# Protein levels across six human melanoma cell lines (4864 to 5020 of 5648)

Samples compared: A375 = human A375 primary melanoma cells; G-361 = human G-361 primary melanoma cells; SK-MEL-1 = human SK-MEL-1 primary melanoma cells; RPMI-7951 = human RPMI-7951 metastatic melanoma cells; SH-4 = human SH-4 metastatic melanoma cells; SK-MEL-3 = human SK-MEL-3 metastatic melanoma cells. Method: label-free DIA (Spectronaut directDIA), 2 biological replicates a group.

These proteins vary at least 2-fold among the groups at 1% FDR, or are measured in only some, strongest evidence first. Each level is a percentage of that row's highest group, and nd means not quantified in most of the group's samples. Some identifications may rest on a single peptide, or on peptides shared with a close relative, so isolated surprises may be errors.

| symbol | A375 | G-361 | SK-MEL-1 | RPMI-7951 | SH-4 | SK-MEL-3 |
| --- | --- | --- | --- | --- | --- | --- |
| HNRNPLL | 100 | 77 | 72 | 94 | 62 | 47 |
| RBBP7 | 71 | 41 | 93 | 99 | 100 | 52 |
| NXT2 | 54 | 100 | 38 | 46 | 42 | 47 |
| CNOT7 | 70 | 46 | 100 | 96 | 82 | 76 |
| SMYD4 | 55 | 24 | 69 | 36 | 55 | 100 |
| BLOC1S3 | 41 | 39 | 100 | 35 | 49 | 41 |
| TCERG1 | 100 | 62 | 71 | 91 | 79 | 49 |
| EFHD2 | 63 | 100 | 68 | 68 | 59 | 45 |
| TIMM50 | 35 | 100 | 64 | 42 | 75 | 54 |
| SF3B6 | 82 | 68 | 60 | 100 | 61 | 47 |
| LRP2 | 64 | 69 | 100 | 55 | 31 | 72 |
| ZHX1 | 61 | 67 | 65 | 100 | 96 | 41 |
| WIPI2 | 70 | 85 | 48 | 49 | 45 | 100 |
| SUPT20H | 100 | 51 | 43 | 74 | 65 | 76 |
| MAN1C1 | 24 | 45 | 100 | 42 | 68 | 43 |
| PLEKHG2 | 48 | 100 | 30 | 68 | 33 | nd |
| MAD2L2 | 30 | 48 | 100 | 36 | 39 | 55 |
| RAB2A | 43 | 52 | 83 | 100 | 91 | 51 |
| TSPAN5 | nd | nd | 100 | 28 | nd | nd |
| NR4A3 | 38 | 100 | 37 | 88 | 63 | 40 |
| UTP14A | 100 | 77 | 58 | 61 | 75 | 49 |
| TUT7 | 71 | 100 | 28 | 50 | 44 | 31 |
| EXOSC8 | 100 | 58 | 59 | 84 | 59 | 40 |
| MARVELD1 | 100 | 54 | 57 | 83 | 34 | 71 |
| COL5A3 | 46 | 61 | 30 | 57 | 64 | 100 |
| DTX2 | 63 | 70 | 35 | 51 | 47 | 100 |
| H4C1 | 56 | 39 | 29 | 100 | 86 | 28 |
| ZMYM4 | 93 | 54 | 53 | 100 | 77 | 46 |
| TAF4 | 83 | 46 | 62 | 100 | 52 | 63 |
| PTPMT1 | 43 | 50 | 100 | 43 | 52 | 24 |
| RDH14 | 57 | 63 | 45 | 49 | 70 | 100 |
| PIKFYVE | 50 | 89 | 81 | 47 | 100 | 60 |
| PAPSS1 | 75 | 37 | 44 | 100 | 53 | 36 |
| NMT1 | 59 | 75 | 100 | 48 | 76 | 71 |
| CTTNBP2NL | 70 | 62 | 43 | 100 | 52 | 56 |
| PIK3C2B | 58 | 84 | 58 | 44 | 100 | 100 |
| RAB6B | 40 | 66 | 100 | 60 | 71 | 69 |
| ALDOA | 52 | 70 | 100 | 49 | 71 | 84 |
| MED16 | 100 | 75 | 64 | 72 | 63 | 46 |
| IZUMO1 | 27 | 33 | 51 | 34 | 56 | 100 |
| FCF1 | 100 | 98 | 61 | 77 | 74 | 46 |
| HNRNPL | 100 | 71 | 67 | 99 | 58 | 49 |
| B3GAT3 | 100 | 53 | 50 | 47 | 51 | 46 |
| DHX37 | 100 | 52 | 57 | 37 | 55 | 50 |
| NAA40 | 79 | 47 | 100 | 54 | 80 | 63 |
| RNF115 | 100 | 96 | 92 | 76 | 99 | 44 |
| ATP2C1 | 100 | 67 | 48 | 76 | 62 | 56 |
| ANKRD29 | 48 | 63 | 54 | 36 | 61 | 100 |
| STX10 | 100 | 53 | 62 | 96 | 63 | 47 |
| UBL7 | 98 | 100 | 94 | 49 | 86 | 49 |
| ZZEF1 | 83 | 61 | 100 | 48 | 83 | 77 |
| TTC4 | 49 | 88 | 57 | 80 | 78 | 100 |
| TTC1 | 83 | 94 | 66 | 43 | 68 | 100 |
| PPP1R35 | 58 | 74 | 50 | 40 | 100 | 43 |
| ZNF574 | 93 | 81 | 54 | 100 | 39 | 38 |
| SYMPK | 100 | 91 | 49 | 96 | 78 | 44 |
| BAG5 | 100 | 98 | 47 | 76 | 97 | 77 |
| EHHADH | 36 | 100 | 55 | 64 | 52 | 79 |
| NLGN4X/NLGN1/NLGN4Y/… | 100 | 26 | nd | nd | nd | nd |
| TTC28 | 77 | 41 | 100 | 99 | 47 | 66 |
| SNX15 | 76 | 32 | 70 | 87 | 34 | 100 |
| DLD | 48 | 82 | 67 | 40 | 62 | 100 |
| TADA1 | 100 | 42 | 37 | 59 | 67 | 58 |
| ABRAXAS1 | 75 | 72 | 33 | 71 | 78 | 100 |
| ANKFY1 | 53 | 49 | 55 | 52 | 47 | 100 |
| SRP9 | 85 | 45 | 83 | 100 | 79 | 66 |
| ANKRD54 | 88 | 71 | 73 | 44 | 100 | 95 |
| CUL4B | 61 | 74 | 68 | 77 | 44 | 100 |
| UBE2R2 | 100 | 59 | 51 | 53 | 84 | 44 |
| STX4 | 55 | 51 | 36 | 100 | 49 | 66 |
| KIFC3 | 73 | 45 | 78 | 45 | 64 | 100 |
| VDAC3 | 29 | 59 | 84 | 51 | 100 | 68 |
| UBL5 | 32 | 100 | 41 | 27 | 47 | 50 |
| ALKBH2 | 100 | 42 | 35 | 44 | 64 | 42 |
| RSRC1 | 79 | 74 | 100 | 79 | 66 | 42 |
| SS18L1 | 35 | 27 | 66 | 38 | 100 | 96 |
| FIS1 | 65 | 59 | 42 | 42 | 90 | 100 |
| PPWD1 | 55 | 37 | 29 | 33 | 100 | 47 |
| TUSC3 | 56 | 69 | 95 | 59 | 34 | 100 |
| ARMC1 | 95 | 67 | 100 | 43 | 82 | 57 |
| RNFT1 | 37 | 91 | 76 | 42 | 36 | 100 |
| ATF6 | 36 | 55 | 33 | 68 | 100 | 68 |
| CPM | 40 | 38 | 35 | nd | 41 | 100 |
| THOC6 | 100 | 87 | 48 | 98 | 64 | 70 |
| GGA3 | 45 | 50 | 29 | 57 | 39 | 100 |
| EXOSC3 | 100 | 53 | 47 | 79 | 51 | 41 |
| CHMP6 | 33 | 46 | 100 | 44 | 81 | 49 |
| SLIRP | 49 | 82 | 82 | 57 | 93 | 100 |
| SETD1A | 100 | 50 | 78 | 55 | 43 | 74 |
| LPP | 41 | 75 | 71 | 100 | 68 | 57 |
| DDX19A | 100 | 89 | 78 | 63 | 64 | 47 |
| MEPCE | 97 | 63 | 48 | 64 | 80 | 100 |
| NPAT | 31 | 100 | 63 | 48 | 45 | 94 |
| AGPAT1 | 32 | 56 | 60 | 83 | 100 | 92 |
| NFKBIB | 100 | 92 | 84 | 69 | 47 | 73 |
| WWTR1 | 48 | 44 | 57 | 70 | 100 | 61 |
| GGACT | 93 | 100 | 88 | 25 | 57 | 44 |
| OARD1 | 59 | 71 | 24 | 79 | 51 | 100 |
| WDR83 | 100 | 75 | 74 | 97 | 38 | 84 |
| WDR54 | 100 | 42 | 39 | 71 | 48 | 69 |
| PYGO2 | 88 | 49 | 66 | 79 | 100 | 43 |
| GTPBP2 | 95 | 100 | 55 | 98 | 94 | 43 |
| BRMS1L | 65 | 72 | 53 | 100 | 35 | 40 |
| DAP3 | 60 | 73 | 73 | 49 | 100 | 79 |
| MFAP1 | 100 | 57 | 69 | 78 | 48 | 46 |
| AFTPH | 95 | 100 | 80 | 40 | 82 | 54 |
| KPTN | 100 | 34 | 85 | 78 | 54 | 74 |
| MAEA | 48 | 52 | 58 | 50 | 54 | 100 |
| DERPC | 99 | 66 | 100 | 48 | 97 | 54 |
| RBIS | 48 | 63 | 61 | 35 | 65 | 100 |
| BCR | 100 | 46 | 86 | 44 | 50 | 60 |
| SGPL1 | 35 | 61 | 61 | 100 | 73 | 68 |
| ACTN4 | 89 | 58 | 100 | 84 | 60 | 49 |
| GTF3C6 | 100 | 75 | 43 | 92 | 63 | 72 |
| SMAD4 | 67 | 100 | 44 | 84 | 82 | 58 |
| BOLA3 | 57 | 74 | 64 | 50 | 100 | 68 |
| CCDC6 | 100 | 75 | 85 | 99 | 73 | 42 |
| HEATR5B | 86 | 100 | 86 | 48 | 83 | 61 |
| PPIL1 | 65 | 64 | 79 | 66 | 100 | 47 |
| ARPC1B | 49 | 94 | 84 | 75 | 100 | 75 |
| TMED5 | 38 | 49 | 44 | 70 | 67 | 100 |
| RBMS3 | 95 | 100 | 45 | 95 | 47 | 71 |
| CHD6 | 70 | 46 | 100 | 67 | 62 | 99 |
| ARMC7 | 62 | 57 | 44 | 32 | 34 | 100 |
| NOP10 | 100 | 70 | 50 | 60 | 50 | 67 |
| EPHA3 | 100 | 27 | 55 | nd | 56 | 90 |
| DCPS | 100 | 46 | 57 | 49 | 50 | 71 |
| ATP1B3 | 39 | 85 | 57 | 53 | 100 | 60 |
| CARMIL2 | 36 | 50 | 75 | 70 | 74 | 100 |
| C2CD5 | 100 | 64 | 58 | 56 | 94 | 47 |
| CAMKMT | 43 | 27 | nd | 100 | 31 | nd |
| MRPL10 | 40 | 46 | 100 | 26 | 49 | 66 |
| MOB3A | 49 | 100 | 59 | 83 | 59 | 37 |
| SLC4A1AP | 48 | 78 | 49 | 100 | 70 | 84 |
| DDX56 | 77 | 100 | 44 | 68 | 50 | 88 |
| NDRG3 | 48 | 55 | 100 | 61 | 59 | 70 |
| NADK | 46 | 100 | 45 | 53 | 74 | 82 |
| INTS10 | 100 | 72 | 49 | 80 | 52 | 86 |
| EP300 | 62 | 68 | 82 | 100 | 63 | 47 |
| ADI1 | 100 | 94 | 48 | 67 | 82 | 54 |
| GPR108 | 35 | 100 | 35 | 51 | 56 | 43 |
| PRKRA | 50 | 55 | 95 | 100 | 94 | 60 |
| RMI2 | 46 | 53 | 55 | 54 | 100 | 37 |
| MLLT1 | 56 | 52 | 100 | 36 | 46 | 48 |
| SEC63 | 34 | 41 | 48 | 100 | 38 | 85 |
| ZNF277 | 40 | 87 | 55 | 44 | 59 | 100 |
| ERO1A | 60 | 50 | 58 | 100 | 54 | 74 |
| NIP7 | 100 | 92 | 45 | 51 | 40 | 73 |
| GPR155 | 36 | 37 | 61 | 48 | 27 | 100 |
| CDAN1 | 75 | 71 | 100 | 64 | 54 | 35 |
| TPRKB | 47 | 59 | 69 | 73 | 100 | 73 |
| NDUFAF8 | 26 | 41 | 32 | 33 | 100 | 95 |
| CTCF | 64 | 35 | 54 | 100 | 75 | 46 |
| CTPS2 | 100 | 53 | 66 | 52 | 72 | 47 |
| UQCRH | 49 | 71 | 54 | 70 | 100 | 84 |
| ESF1 | 55 | 85 | 49 | 79 | 54 | 100 |
| VAPA | 33 | 71 | 86 | 100 | 45 | 89 |